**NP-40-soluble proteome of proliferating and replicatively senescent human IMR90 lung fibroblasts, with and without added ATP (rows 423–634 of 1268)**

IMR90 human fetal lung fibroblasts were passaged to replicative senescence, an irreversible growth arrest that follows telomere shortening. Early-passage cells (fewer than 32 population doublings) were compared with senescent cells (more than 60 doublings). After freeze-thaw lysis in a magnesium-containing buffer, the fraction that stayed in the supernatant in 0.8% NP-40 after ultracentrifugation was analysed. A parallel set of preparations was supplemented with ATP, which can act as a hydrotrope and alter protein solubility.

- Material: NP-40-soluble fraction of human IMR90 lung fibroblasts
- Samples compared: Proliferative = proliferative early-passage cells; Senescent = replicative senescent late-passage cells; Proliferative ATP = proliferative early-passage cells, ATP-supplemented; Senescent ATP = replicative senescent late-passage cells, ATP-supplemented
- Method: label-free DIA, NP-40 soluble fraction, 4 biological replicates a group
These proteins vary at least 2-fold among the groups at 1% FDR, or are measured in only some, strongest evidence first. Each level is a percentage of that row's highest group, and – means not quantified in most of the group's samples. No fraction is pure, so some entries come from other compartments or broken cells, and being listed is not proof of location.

gene_name	Proliferative	Senescent	Proliferative ATP	Senescent ATP
TTLL12	100	84	56	41
ALDH2	52	95	47	100
RB1	100	50	78	39
RAD51AP1	88	–	100	27
MYO18A	32	73	62	100
IDUA	41	90	42	100
LPCAT1	95	100	46	46
SDHAF2	66	34	100	55
SNW1	54	43	100	72
TST	63	100	42	68
ID1	72	28	100	81
SERPINE2	41	80	44	100
DHX29	79	100	38	40
NCKAP1	97	100	47	46
TMEM35A	41	74	52	100
STAG1	100	68	59	43
MRPS18C	40	31	100	81
SMARCB1	100	71	60	38
DHX8	55	38	100	69
MRPL30	100	72	44	36
ELFN2	28	83	38	100
RBM10	55	44	100	68
SGSH	45	95	47	100
LARS2	91	100	40	38
HMMR	90	42	100	47
KHDRBS3	55	31	100	55
PIN4	64	37	100	62
SYNPO	42	74	60	100
RNASEH2B	100	49	76	35
NENF	55	49	99	100
FEN1	100	68	62	35
SUPT6H	40	42	100	76
PPP1R14B	41	31	100	76
ANXA11	77	100	41	59
AXL	97	43	100	46
ARMCX1	47	100	18	20
POLR1G	38	31	100	52
ARF5	100	97	50	53
GAA	46	85	50	100
KIF2C	100	45	81	44
TIMM10	48	41	100	98
BPNT1	96	100	47	46
AP1S1	73	100	48	79
COL5A2	44	49	100	92
CLDN1	36	79	34	100
WARS1	80	100	39	47
TMT1A	58	100	38	68
COL5A1	46	47	100	98
SLIT2	46	39	100	81
JPT1	61	37	100	61
ITPRIP	83	100	34	28
ITGA11	90	38	100	29
TIMM10B	41	40	100	99
PDLIM3	85	34	100	39
RPS12	53	48	100	98
AGAP3	90	100	43	50
VIRMA	88	100	36	35
SNRPD1	70	46	100	77
ATP13A1	68	100	38	52
HMGA1	36	65	100	62
AHNAK	33	56	77	100
TBK1	89	100	40	43
SRSF1	53	47	100	82
PFAS	100	69	73	47
RHOG	92	100	44	52
MSH3	100	76	64	23
TBPL1	100	76	61	43
SNAPIN	46	42	84	100
ASAH1	44	72	60	100
PKM	83	100	42	50
CAVIN3	45	61	78	100
TMEM214	100	99	48	46
UNC13B	96	–	15	100
ELAC2	100	77	65	43
CDCA3	54	29	100	36
ANP32B	70	48	100	68
MYH10	37	40	100	95
PLEKHA2	100	41	36	14
RNPS1	28	28	100	66
HOXA5	59	33	100	42
TRAPPC11	89	100	40	42
MRPL44	100	80	38	36
KDM4B	74	100	29	40
GINS1	100	36	86	35
MRPL28	100	78	39	37
RHOC	89	100	29	59
ATL3	71	100	46	64
ANAPC7	100	83	63	44
UBE4A	82	100	48	51
IGF2BP3	77	100	44	54
TRRAP	100	76	55	39
CDCA5	81	31	100	–
MSH2	100	49	76	40
HNRNPA0	100	78	50	36
DHRS1	55	100	39	69
CBX5	85	40	100	46
NPM1	44	50	100	77
STX8	48	52	88	100
SESN2	58	100	35	58
YBX3	40	43	100	88
DDX39A	100	50	84	41
RPL29	24	29	100	92
SRSF9	60	48	100	86
LIG4	100	92	40	39
NIP7	24	23	100	80
SSRP1	65	44	100	63
CRIM1	73	34	100	50
MED14	100	65	41	27
SGF29	60	37	100	64
PQBP1	52	42	100	48
HCFC2	100	77	50	37
CHEK1	85	39	100	44
PLCB4	46	92	48	100
TFAM	55	44	100	86
SIAE	46	100	45	99
FOXC2	58	32	100	46
NUP205	100	78	53	37
MRPL51	100	82	47	36
CCBE1	51	48	100	81
KIAA1217	29	80	35	100
PTMS	50	43	100	61
MRPS18B	95	100	54	45
SVIL	42	95	46	100
MASTL	100	41	99	50
ACAA1	54	100	32	59
MAPRE3	55	100	43	72
ARSA	46	83	48	100
LTV1	57	46	100	70
RAB31	100	61	71	45
TMEM119	41	80	63	100
SGCD	44	84	52	100
LRRC41	100	88	49	40
MRPS15	100	99	38	37
PFDN4	57	39	100	81
RAC2	79	100	37	50
LRP4	97	20	100	46
PPP3R1	52	47	100	94
GALNT5	45	86	54	100
LARP7	54	44	100	67
WBP11	52	44	100	66
CMBL	59	100	42	70
ORC4	100	67	70	40
ANPEP	46	80	56	100
SUGP1	59	48	100	75
RRM1	100	63	80	48
RPL23	49	41	100	91
SLC12A7	73	39	100	52
TIMM8B	44	36	100	72
COG7	77	100	43	53
FUCA1	40	90	53	100
SLC22A4	43	86	41	100
SPDL1	86	47	100	47
EPB41L1	62	100	40	69
TMTC1	33	94	44	100
HSPA14	100	99	48	48
NADSYN1	76	100	47	63
MRPL38	100	90	37	36
SLIRP	54	47	100	97
MANF	63	46	100	77
PDCD5	52	41	100	88
DFFB	100	71	–	16
SRP72	95	100	49	44
RNASEH2A	100	57	64	38
FTH1	44	62	74	100
NCAPG2	100	29	59	–
VRK1	92	46	100	46
HMGCL	61	100	45	74
PDRG1	49	43	95	100
GAR1	60	37	100	73
H1-10	48	22	100	30
BGN	73	49	100	72
IDH2	100	94	52	41
CHCHD1	48	44	96	100
MRPL37	100	77	44	37
THRAP3	43	43	100	69
PRRC2A	44	54	100	89
PFDN2	58	45	100	84
POLG	100	91	37	45
STX18	64	100	44	55
HIBADH	64	100	39	53
GTF2A1	66	48	100	68
CRYBG1	44	100	43	90
NDUFA10	80	100	47	43
JCAD	43	68	78	100
LANCL2	88	100	49	48
H1-5	29	22	100	55
ABCA1	51	100	48	94
NME6	100	89	47	47
OPLAH	41	100	40	78
SNCG	82	38	100	62
ECI2	77	100	45	54
CAVIN1	47	64	72	100
NCAPH	100	49	94	41
DPP7	49	93	52	100
DR1	46	35	100	66
EXOSC9	100	61	59	40
PMPCB	85	100	49	64
SARDH	67	100	40	64
TDP1	86	43	100	45
CACTIN	57	46	100	82
KGD4	41	40	100	87
COG2	77	100	43	53
SIRPA	80	44	100	55
PCNA	100	62	69	46
RDH11	74	100	43	54
APPBP2	65	100	16	49
UPF3B	43	44	100	83
AS3MT	100	68	57	46
SYT11	66	34	100	55
STIM1	45	74	74	100
PRRX1	68	41	100	45
MSH6	100	60	81	41